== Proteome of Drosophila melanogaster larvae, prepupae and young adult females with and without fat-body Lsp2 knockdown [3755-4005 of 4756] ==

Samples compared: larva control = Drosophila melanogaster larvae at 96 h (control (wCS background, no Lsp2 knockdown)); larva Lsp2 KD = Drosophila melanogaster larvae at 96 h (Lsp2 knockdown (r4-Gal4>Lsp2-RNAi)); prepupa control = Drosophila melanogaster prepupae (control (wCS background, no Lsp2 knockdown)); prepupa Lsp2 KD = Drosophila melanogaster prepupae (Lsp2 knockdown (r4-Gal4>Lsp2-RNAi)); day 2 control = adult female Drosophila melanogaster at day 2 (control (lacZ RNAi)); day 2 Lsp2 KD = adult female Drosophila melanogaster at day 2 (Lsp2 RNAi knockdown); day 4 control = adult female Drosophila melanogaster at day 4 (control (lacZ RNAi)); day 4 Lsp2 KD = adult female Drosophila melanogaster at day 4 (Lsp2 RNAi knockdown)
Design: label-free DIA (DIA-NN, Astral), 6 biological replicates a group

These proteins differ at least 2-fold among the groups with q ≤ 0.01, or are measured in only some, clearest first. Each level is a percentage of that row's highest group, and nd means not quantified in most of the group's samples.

gene	accession	protein_name	larva control	larva Lsp2 KD	prepupa control	prepupa Lsp2 KD	day 2 control	day 2 Lsp2 KD	day 4 control	day 4 Lsp2 KD
Cyp6v1	Q9VRB3	Probable cytochrome P450 6v1	88	70	100	89	48	53	48	42
lt	Q7PL76	Vacuolar protein sorting-associated protein 41 homolog	51	47	100	92	53	62	57	57
COX4	Q9VIQ8	Cytochrome c oxidase subunit 4	100	59	63	48	72	73	67	63
Grip75	Q9VKU7	Gamma-tubulin complex component 4 homolog	nd	nd	100	73	41	47	52	52
Acyp2	Q9VF36	Acylphosphatase-2	nd	nd	36	nd	99	100	69	79
FarO	Q9W508	Fatty acyl-CoA reductase	31	nd	100	89	nd	nd	nd	nd
fu	P23647	Serine/threonine-protein kinase fused	nd	nd	89	100	44	50	46	40
CG13770	Q8IPJ5	FI18525p1	nd	nd	46	45	70	66	94	100
SCCRO4	Q9VWB1	DCN1-like protein 4	100	99	44	47	71	80	61	64
prg	Q9VLK8	Zinc finger protein piragua	nd	nd	36	nd	100	99	95	93
CG10999-RB	A0A0B4KGL2	Uncharacterized protein, isoform G	100	69	81	71	52	57	35	34
Rhp	Q9XYY9	LD12055p	nd	nd	94	100	51	49	38	46
Dmel\CG17698	Q5LJP6	calcium/calmodulin-dependent protein kinase	nd	nd	48	48	95	100	91	86
Lkb1	Q8T9L5	non-specific serine/threonine protein kinase	nd	nd	45	42	95	94	93	100
anon-f	Q9VNL6	MIP10102p	nd	100	nd	18	nd	nd	nd	nd
BEST:GH10831	Q6NMY2	RH54371p	nd	nd	nd	nd	35	100	88	87
Oatp30B	Q7KTG4	Organic anion transporting polypeptide 30B, isoform D	53	44	82	100	42	34	56	56
CG9004	Q9W020	Nucleolar MIF4G domain-containing protein 1 homolog	100	90	90	66	37	37	40	38
anon-EST:Posey64	Q9VZJ4	Uncharacterized protein, isoform B	nd	nd	45	28	100	79	99	96
PAN3	Q95RR8	PAN2-PAN3 deadenylation complex subunit PAN3	nd	nd	45	nd	95	84	100	91
UKL	Q9XYZ6	Peptidyl-prolyl cis-trans isomerase	nd	nd	55	48	97	100	86	98
CG14558	Q8SYP1	RE49668p	nd	nd	32	40	100	93	84	87
kat80	Q0KHS0	Katanin p80 WD40 repeat-containing subunit B1	nd	52	100	90	43	50	46	44
Crag	Q9W3D3	DENN domain-containing protein Crag	49	nd	66	64	100	100	85	89
Dmel\CG6435	Q4V625	lysozyme	nd	nd	nd	nd	100	80	49	45
spok	A8Y592	Spookier	31	nd	90	100	nd	nd	nd	nd
DmP29	Q9W0X3	LD24657p	nd	55	68	100	38	47	48	45
Amph	Q7KLE5	Amphiphysin	82	100	60	49	74	73	77	77
Cad96Ca	Q9VBW3	Tyrosine kinase receptor Cad96Ca	83	100	35	41	54	44	44	54
Dmel\CG4239	Q9VXG9	GH25683p	35	nd	100	67	62	66	48	56
Fbw5	Q9VMI1	F-box and WD repeat domain containing 5	44	nd	54	48	100	84	89	79
wun	A0A0B4K7K7	Wunen, isoform C	48	nd	40	36	82	81	100	93
CG12634	M9NF03	Uncharacterized protein, isoform F	88	100	43	44	67	57	56	63
r2d2	Q9VLW8	LD06392p	63	61	100	96	49	55	73	72
Dmel\CG10912	Q7K1H9	GH07575p	32	100	41	28	nd	nd	nd	nd
Dmel\CG34426	A8JNN8	Chitin-binding type-2 domain-containing protein	nd	100	17	17	nd	nd	nd	nd
firl	Q9VKB8	NADP-retinol dehydrogenase	nd	nd	100	89	46	61	41	53
Pten	Q7KMQ6	Phosphatidylinositol 3,4,5-trisphosphate 3-phosphatase and dual-specificity protein phosphatase PTEN	50	57	57	53	91	94	93	100
CG4622	Q2PE14	Zinc finger CCHC domain-containing protein 8 homolog	35	nd	64	57	75	77	100	97
pall	Q9VT01	FI06792p	nd	nd	100	80	28	38	31	32
Dmel\CG9641	Q8IPZ5	Uncharacterized protein, isoform B	42	100	63	65	46	43	38	38
slpr	M9MSN2	mitogen-activated protein kinase kinase kinase	86	100	29	34	49	44	39	37
CG4502	Q9VM35	Ubiquitin-conjugating enzyme E2Q-like protein CG4502	nd	nd	100	56	47	36	31	30
anon-15Db	Q9VX80	FI18040p1	nd	nd	99	100	54	48	51	49
Myo81F	A0A0A1EI90	MIP31562p1	nd	nd	nd	nd	43	39	95	100
loj	Q9VRU2	LD30746p	41	38	100	66	44	51	49	50
GNBP3	Q9NHA8	Gram-negative bacteria-binding protein 3	61	47	94	100	72	54	58	56
Dmel\CG17493	M9PGG8	Uncharacterized protein, isoform B	100	61	64	74	42	53	51	55
Pglym87	Q9VGB6	Phosphoglycerate mutase	61	nd	92	100	41	38	61	53
Nse4	Q9VKV4	Non-structural maintenance of chromosomes element 4	58	nd	100	98	38	30	44	30
NKAIN	A6MHQ4	Sodium/potassium-transporting ATPase subunit beta-1-interacting protein	100	73	33	41	38	35	34	39
MED30	Q9W0P3	Mediator of RNA polymerase II transcription subunit 30	nd	nd	100	91	44	50	51	50
tko	P10735	Small ribosomal subunit protein uS12m	38	52	54	50	63	72	100	92
Polr3E	E1JI58	RNA polymerase III subunit E, isoform C	48	nd	85	100	53	57	52	42
SdhC	Q9VGS3	RH44771p	48	61	100	96	42	47	53	58
Tmem63	Q6NP91	Mechanosensitive cation channel Tmem63	38	50	79	100	40	39	44	44
Atg5	Q9W3R7	Autophagy protein 5	nd	nd	50	48	97	100	85	86
Dmel\CG15153	Q9VJA6	CUB domain-containing protein	nd	100	21	21	nd	nd	nd	nd
Myd88	Q7K105	LD20892p	46	nd	46	46	74	74	88	100
mRpS21	Q8I0J3	Mitochondrial ribosomal protein S21, isoform A	nd	30	70	87	47	44	100	96
Jon66Cii	Q9VSJ2	Jonah 66Cii	100	36	nd	nd	nd	nd	nd	nd
CG7194	Q9VSH0	Cyclic GMP-AMP synthase-like protein	nd	nd	100	95	34	37	38	38
Su(fu)	Q9VG38	Suppressor of fused homolog	46	47	90	100	72	70	76	76
Rab40	Q8IR80	RE54550p	78	100	52	32	53	52	52	49
Dmel\CG17996	Q9VJJ1	COX assembly mitochondrial protein	57	59	nd	nd	46	49	100	98
NELF-B	Q9Y113	Negative elongation factor B	nd	nd	31	32	94	100	80	80
conu	Q8T0G4	Rho GTPase-activating protein conundrum	86	81	89	100	50	42	48	47
RtcB	Q9VIW7	RNA-splicing ligase RtcB homolog	94	100	87	87	56	56	44	45
CG15612	A1ZAQ3	Uncharacterized protein, isoform B	89	53	77	100	50	54	30	31
Slc45-1	Q9VSV1	LP09277p	nd	nd	92	100	40	30	42	50
Prim1	Q24317	DNA primase small subunit	81	100	44	40	29	40	64	62
AANATL4	A1ZBI9	Arylalkylamine N-acetyltransferase-like 4	90	100	25	33	nd	nd	nd	nd
Dmel\CG34148	A4V381	Uncharacterized protein, isoform B	nd	nd	nd	nd	59	43	100	86
Dmel\CG12883	Q9VB09	IP04131p	100	92	66	88	45	45	48	48
Rab7	O76742	Ras-related protein Rab7	60	65	48	57	85	100	82	87
betaTub60D	P08841	Tubulin beta-3 chain	56	33	100	79	52	57	56	67
bigmax	Q9VB47	Bigmax	46	49	44	48	79	100	76	82
anon-WO0140519.112	Q9VPN7	trypsin	100	60	40	56	nd	nd	nd	nd
Spn47C	Q7K508	GH18514p	nd	nd	39	nd	63	81	76	100
312	Q9W0F9	Mitochondrial assembly of ribosomal large subunit protein 1	76	100	78	86	49	46	64	51
rgn	Q9Y102	BcDNA.GH11973	76	100	48	51	55	53	55	55
sns	A0A0B4LEH1	Sticks and stones, isoform C	nd	nd	53	42	100	94	87	89
Nopp140	M9PFZ1	Nopp140, isoform E	69	49	64	64	100	89	80	77
polo	P52304	Serine/threonine-protein kinase polo	56	36	100	88	nd	nd	nd	nd
otk2	Q7JXW8	Off-track2	nd	44	41	60	100	85	86	76
CG18675	Q9VZH1	Cilia- and flagella-associated protein 298	nd	nd	100	nd	12	nd	11	nd
kermit	Q7JX82	GH21964p	47	nd	100	89	66	57	57	60
dop	Q9VUQ9	non-specific serine/threonine protein kinase	43	nd	49	54	86	88	98	100
Dmel\CG2608	Q9VIL2	LD19544p	89	100	47	39	41	41	54	60
Dmel\CG8460	Q9VLS0	Chitinase domain-containing protein 1	52	49	84	100	62	56	62	56
pira	Q9VYJ5	FI06413p	nd	nd	25	42	89	100	58	68
U4-U6-60K	Q9VVI0	SD09427p	38	62	88	84	96	93	100	98
Syb	P18489	Synaptobrevin	56	59	68	100	49	57	53	55
sol	P27398	Calpain-D	nd	nd	45	47	100	83	73	74
Pop2	Q8I0I5	CCR4-NOT transcription complex subunit 7	47	nd	81	100	75	66	74	70
phr	Q7JY97	Deoxyribodipyrimidine photo-lyase	87	80	40	nd	92	77	100	83
Dmel\CG31704	Q8IPA4	GEO10195p1	nd	nd	nd	nd	53	33	100	65
BG:BACR44L22.2	Q9V3M3	Metalloendopeptidase	54	100	nd	16	nd	nd	nd	nd
Rai1	Q9VXA8	Decapping and exoribonuclease protein Rai1	57	70	100	75	43	40	51	42
vers	Q9VTT2	LD20590p	nd	nd	46	44	92	100	74	76
CG34141-RA	D0Z740	FI12857p	nd	nd	48	38	95	84	85	100
Dmel\CG9727	A0A0B4KGM5	Uncharacterized protein, isoform B	nd	nd	100	70	42	52	39	43
HDAC1	Q94517	Histone deacetylase HDAC1	56	44	100	93	99	92	85	90
yuri	Q9V435	Yuri gagarin, isoform B	61	58	66	100	42	46	52	49
l(2)k09848	Q7K4B2	LD47540p	50	nd	100	94	78	75	62	58
Elp2	Q7K4B3	Elongator complex protein 2	100	82	68	65	75	53	70	49
psh	Q9VWU1	Serine protease persephone	34	nd	88	89	82	100	93	90
Polr2M	Q9VDY6	Gdown1	36	38	100	74	54	54	63	56
GXIVsPLA2	Q9VUV6	GXIVsPLA2, isoform A	65	65	50	45	98	98	95	100
Pde11	Q9VJ79	Dual 3',5'-cyclic-AMP and -GMP phosphodiesterase 11	47	38	58	64	75	79	100	94
Pex5	O46085	Peroxisomal targeting signal 1 receptor	69	69	61	49	65	64	100	86
Mayo	Q8SZ78	Mayo	nd	34	100	99	nd	nd	nd	nd
RpL22	P50887	Large ribosomal subunit protein eL22	48	43	100	77	56	63	56	54
Dmel\CG15211	Q9VZ71	RE01453p	46	38	86	100	84	79	79	70
Sema5c	Q9VTT0	Semaphorin 5c	66	100	51	68	39	44	48	52
slf	Q8SZK9	HL04814p	100	88	70	56	59	56	49	55
Wdr81	Q9VKD0	GH12955p	nd	nd	37	39	89	87	100	92
SmydA-7	Q5U179	RE22408p	nd	nd	nd	nd	43	42	94	100
IntS11	Q9VAH9	Integrator complex subunit 11	87	82	45	45	94	100	97	96
E2f2	O77051	Transcription factor E2F2	89	94	46	54	100	86	100	96
drongo	B7Z005	Drongo, isoform I	100	99	51	47	86	85	80	73
Dmel\CG12121	Q9W366	RE59932p	47	45	96	100	79	84	94	89
Pits	Q9VYL7	Protein interacting with Ttk69 and Sin3A, isoform D	nd	nd	59	43	100	93	100	100
cdi	Q9VE06	dual-specificity kinase	nd	nd	41	43	100	90	84	76
Sat	Q8MRT7	SD26038p	87	100	63	78	85	65	64	49
l(3)05822	Q9VE96	LD44138p	45	43	97	100	59	58	45	46
Mon1	Q9VR38	Vacuolar fusion protein MON1 homolog	76	81	47	54	100	93	76	77
nmo	A0A4D6K823	Mitogen-activated protein kinase	nd	nd	100	90	nd	44	46	49
Ctf4	Q494K2	Chromosome transmission fidelity 4	91	59	100	85	nd	nd	34	35
Dmel\CG8837	Q9VQN9	IP12678p	44	76	nd	nd	87	80	100	98
Dmel\CG5961	Q9VG61	F-box only protein 9	36	nd	100	70	61	34	68	69
Dmel\CG6067	Q9W452	Peptidase S1 domain-containing protein	nd	nd	nd	nd	68	75	100	88
Dmel\CG1941	Q7JYK2	Acyltransferase	84	70	100	69	46	60	80	73
Cp16	P22977	Chorion protein S16	nd	nd	nd	nd	56	100	41	36
FBXO11	Q9VH60	F-box protein 11, isoform A	nd	nd	92	100	50	45	57	54
yellow-e2	Q9VFV2	Bee-milk protein	100	55	48	40	nd	nd	nd	nd
Bug22	Q9VKV8	Cilia- and flagella-associated protein 20	nd	nd	58	36	88	82	87	100
Dmel\CG17600	M9PJS6	Uncharacterized protein, isoform D	100	51	nd	nd	25	25	24	25
Parp	P35875	Poly [ADP-ribose] polymerase	100	56	91	72	34	35	51	54
CHES-1-like	M9PDZ5	Checkpoint suppressor 1-like, isoform C	nd	nd	45	45	100	95	96	90
Sumo	O97102	Small ubiquitin-related modifier	52	73	100	91	44	44	47	51
Dmel\CG16826	Q9VK00	Uncharacterized protein, isoform A	nd	nd	nd	nd	27	57	57	100
Dmel\CG13065	Q9VV13	GEO08383p1	nd	nd	nd	nd	52	31	58	100
Dmel\CG42380	B7YZN4	GH02741p3	81	100	40	47	68	58	63	73
Dmel\CG3894	Q9W112	Neuralized-like protein 2	40	nd	46	47	100	88	94	83
Syf2	Q9V5Q4	Pre-mRNA-splicing factor Syf2	52	44	100	83	52	48	48	48
Hmgcr	P14773	3-hydroxy-3-methylglutaryl-coenzyme A reductase	84	100	43	42	52	56	64	54
Arl2	Q06849	ADP-ribosylation factor-like protein 2	nd	nd	49	49	100	92	79	70
Wdr92	Q9VVM7	Dynein axonemal assembly factor 10	91	100	75	73	79	79	47	43
Dmel\CG33012	A1Z8X9	Peptidase M28 domain-containing protein	100	77	53	38	nd	nd	nd	nd
CG6966	Q9VFD5	Protein fem-1 homolog CG6966	nd	nd	100	83	39	43	34	35
scra	Q9V4P1	Anillin	63	nd	100	88	nd	nd	nd	30
mge	Q9VZL1	Mitochondrial import receptor subunit TOM22 homolog	98	100	50	43	90	82	91	98
hang	Q9VXG1	Zinc finger protein hangover	nd	nd	46	43	100	87	96	97
Dmel\CG3862	Q9VPU0	RCC1-like domain-containing protein	nd	nd	48	49	100	80	98	83
mRpL10	Q9VPL3	Large ribosomal subunit protein uL10m	89	99	52	46	100	86	93	97
Aven	Q9VYK8	Apoptosis and caspase activation inhibitor, isoform A	87	100	52	54	56	56	43	34
Dmel\CG9636	Q7KSV7	Uncharacterized protein, isoform D	nd	nd	55	52	98	100	65	70
Dmel\CG17855	Q9VLB2	IP09645p	100	97	34	36	nd	nd	nd	nd
Dmel\CG17233	M9NDW6	Uncharacterized protein, isoform F	46	nd	82	76	100	96	76	77
Dmel\CG18179	Q9VT24	RE53819p	100	nd	90	47	nd	nd	31	nd
jeb	Q95NU8	GH16255p	nd	nd	37	nd	100	85	89	86
Wdr20	Q9VBC4	WD repeat-containing protein 20 homolog	nd	nd	35	57	96	94	93	100
Dmel\CG6656	Q9VD68	GH19849p	81	76	49	52	100	95	82	83
Alr	Q7KUU5	Sulfhydryl oxidase	nd	nd	46	81	80	100	54	59
CG18661	Q9VLF6	UPF0585 protein CG18661	nd	54	46	57	99	88	95	100
CG8611	Q86B47	Probable ATP-dependent RNA helicase CG8611	100	78	79	78	65	59	45	45
Dora	Q9VWN9	Zinc finger SWIM domain-containing protein 8 homolog	nd	nd	42	48	89	93	92	100
pbl	Q8IQ97	Pebble, isoform E	100	82	65	67	43	47	39	44
mRRF1	Q9VSW4	Ribosome-recycling factor, mitochondrial	68	50	95	82	47	57	100	89
Dmel\CG31013	Q9VA50	procollagen-proline 4-dioxygenase	100	84	39	28	nd	nd	nd	nd
Dmel\CG4612	Q9W158	LD36772p	43	nd	58	62	75	78	87	100
Dmel\CG3808	Q9VVV7	tRNA (uracil(54)-C(5))-methyltransferase	49	59	100	96	69	75	59	60
HPS4	A1ZAX8	Hermansky-Pudlak syndrome 4, isoform A	nd	nd	50	61	85	75	97	100
SsRbeta	Q9VUZ0	Translocon-associated protein subunit beta	nd	nd	99	100	55	51	55	47
CG8230	Q7KNA0	Dymeclin	74	76	98	100	49	52	52	57
Dmel\CG33235	Q7KV35	Uncharacterized protein	23	14	100	nd	nd	nd	nd	nd
Tet	M9NEY8	Methylcytosine dioxygenase TET	100	nd	nd	nd	62	57	40	42
Membrin	Q9VRL2	Probable Golgi SNAP receptor complex member 2	nd	nd	93	100	47	51	38	45
BEST:GH12586	Q9VSX2	IP01061p	nd	nd	nd	nd	100	78	60	49
CheA7a	Q9W3R2	Chemosensory protein A 7a	nd	nd	nd	nd	74	100	32	43
Stacl	A0A6M3QAK8	Stac-like, isoform X	nd	nd	38	38	100	92	71	77
Dmel\CG10874	M9PB06	Uncharacterized protein, isoform D	49	nd	71	79	99	90	100	92
beat-IIIc	Q8SY13	Beaten path IIIc, isoform A	nd	nd	31	54	100	93	92	94
anon-WO0118547.713	Q9VP86	IP09210p	nd	nd	nd	nd	40	46	100	96
UBL3	Q9VXN1	LD03728p	65	61	46	63	100	97	81	86
Dmel\CG15629	Q9VR28	MIP05442p	nd	63	nd	nd	100	90	46	47
GCC88	Q9VGR1	GRIP and coiled-coil domain containing 88 kDa	50	58	100	100	74	70	80	78
Dmel\CG2818	Q9VQU3	LD22655p	46	45	66	100	39	40	43	42
Ptp36E	Q9VJ95	Protein tyrosine phosphatase 36E, isoform A	nd	nd	47	nd	81	70	94	100
ds	Q24292	Protein dachsous	nd	nd	100	91	49	55	47	48
PIG-X	A0A0B4LES9	Phosphatidylinositol-glycan biosynthesis class X protein	nd	nd	51	54	100	87	80	75
Dmel\CG14495	A1ZB23	IP19117p	nd	nd	nd	nd	100	94	49	54
Dmel\CG8097	Q9VXT0	RE16047p	54	60	100	36	52	52	45	42
RpLP0-like	Q7K1Q7	Ribosome assembly factor mrt4	32	51	100	99	89	93	84	96
ush	Q9VPQ6	Zinc finger protein ush	nd	nd	87	100	16	nd	21	nd
Dmel\CG15385	Q9VQ86	2-phosphoxylose phosphatase 1	nd	nd	94	100	51	49	58	53
Ca-alpha1D	M9PDI1	Voltage-dependent L-type calcium channel subunit alpha	100	100	47	47	70	69	65	60
Spn42Da	Q8MPN5	Serpin 4	nd	nd	100	96	75	61	74	61
Ca-beta	M9ND67	Ca2+-channel-protein-beta-subunit, isoform Q	nd	nd	39	49	100	94	82	88
mrj	A8DYF7	Mrj, isoform E	78	nd	100	95	69	81	46	50
SerRS-m	Q9VF85	serine--tRNA ligase	100	66	63	63	50	45	54	51
Proc-R	Q9W4H3	Proctolin receptor, isoform A	100	86	30	66	51	57	59	64
ema	Q9VEV4	Protein CLEC16A homolog	100	100	38	48	54	68	63	66
Dmel\CG8086	M9PF71	Uncharacterized protein, isoform O	100	73	54	46	58	57	61	65
DnaJ-H	M9PD23	DnaJ homolog, isoform C	49	43	66	61	75	84	91	100
Liprin-beta	Q9VU88	AT31531p	73	61	87	100	55	56	50	51
CG10020	M9PC26	Uncharacterized protein, isoform E	50	63	57	48	100	95	88	92
Smvt	Q9V9U1	FI02923p	100	96	62	39	nd	nd	nd	nd
Wdr82	Q9VLN1	WD repeat-containing protein 82	nd	nd	65	54	100	100	90	87
Ttc19	Q8SYD0	Tetratricopeptide repeat protein 19 homolog, mitochondrial	nd	nd	43	38	69	80	100	100
TwdlO	Q9VBD8	RT02919p	40	100	39	43	nd	nd	nd	nd
Nep1	Q9W436	Neprilysin-1	nd	nd	53	33	79	66	100	100
SelT	Q9VMV6	Thioredoxin reductase-like selenoprotein T homolog CG3887	50	47	93	100	62	71	67	73
APC10	Q9V831	Anaphase-promoting complex subunit 10	57	57	59	47	99	100	79	77
NC2beta	Q9VJQ5	Protein Dr1	72	nd	93	100	62	60	51	49
Polr3B	P25167	DNA-directed RNA polymerase III subunit RPC2	80	89	45	44	100	96	81	85
kuk	Q8SX89	Kugelkern, isoform A	76	49	100	75	77	63	52	48
Akh	P61855	Adipokinetic hormone	nd	nd	nd	29	57	94	72	100
Hsp26	P02517	Heat shock protein 26	43	64	100	69	69	78	72	78
CG18680	Q8MMC6	Fatty acyl-CoA reductase	nd	nd	52	42	82	93	100	97
Pdf	O96690	Protein PDF	nd	nd	nd	nd	100	72	45	56
Kaz	Q8MSB1	E3 ubiquitin-protein transferase MAEA	63	53	84	100	45	48	52	54
PolE2	Q9VRQ7	DNA polymerase epsilon subunit 2	100	87	37	38	nd	nd	nd	nd
Zfrp8	Q9W1A3	Zinc finger protein RP-8, isoform A	nd	nd	100	74	72	81	59	48
Dmel\CG15117	A0A0B4LGY4	Beta-glucuronidase	65	100	41	60	94	84	86	86
LManVI	Q9VLH9	Alpha-mannosidase	100	63	49	34	nd	nd	nd	nd
Lamtor2	Q9V8I2	Ragulator complex protein LAMTOR2 homolog	nd	nd	70	60	89	100	73	77
Brms1	Q9VYI2	BRMS1 transcriptional repressor	50	42	87	100	48	44	45	40
Tbcc	Q95TP0	LD34582p	83	65	100	91	45	51	44	55
PIG-G	A1Z705	GPI ethanolamine phosphate transferase 2	nd	nd	50	43	97	100	84	78
Dmel\CG44194	A0A0B4KFX0	Uncharacterized protein, isoform A	nd	nd	82	73	32	47	84	100
kay	P21525	Transcription factor kayak, isoforms A/B/F	63	87	100	89	71	68	44	55
MFS14	Q8MRP7	Putative inorganic phosphate cotransporter	91	100	66	64	47	56	55	54
mRpS34	Q9VV39	Mitochondrial ribosomal protein S34	100	94	75	86	49	51	71	69
Cyp6a22	Q9V769	Cytochrome P450 6a22	nd	nd	56	100	50	77	50	51
Dmel\CG14221	M9PHK6	Uncharacterized protein, isoform C	nd	37	nd	32	73	100	66	48
Dmel\CG2926	Q9VNE0	PHD and RING finger domain-containing protein 1	53	nd	57	49	92	100	84	93
Dmel\CG1888	Q7JWH6	RE61424p	95	72	100	85	51	55	54	49
BcDNA:LD22339	Q9VMB3	5'-deoxynucleotidase HDDC2	49	nd	82	57	85	100	95	91
Ip6k	Q9W2E9	Kinase	48	nd	51	62	94	100	79	74
Dmel\CG2116	Q9W3J9	LP13385p	nd	nd	72	100	32	37	21	49
ninaE	P06002	Opsin Rh1	nd	nd	nd	nd	63	51	98	100
form3	A8JNM1	Formin 3, isoform B	nd	46	71	41	100	99	77	87
cyst	Q9VIV0	Cysts, isoform A	nd	nd	62	59	92	89	96	100
Gns	Q5BIL9	SD21168p	nd	nd	46	59	79	84	100	94
yki	Q45VV3	Transcriptional coactivator yorkie	59	49	96	86	100	94	84	88
robl	Q7KMS3	Dynein light chain roadblock	43	45	100	93	83	80	62	62
rumpel	Q9W3R0	FI02094p	nd	46	nd	nd	63	62	92	100
caz	Q27294	RNA-binding protein cabeza	100	76	45	45	46	43	59	61
Nubp2	Q9VPD2	Cytosolic Fe-S cluster assembly factor Nubp2 homolog	nd	nd	56	42	100	100	81	75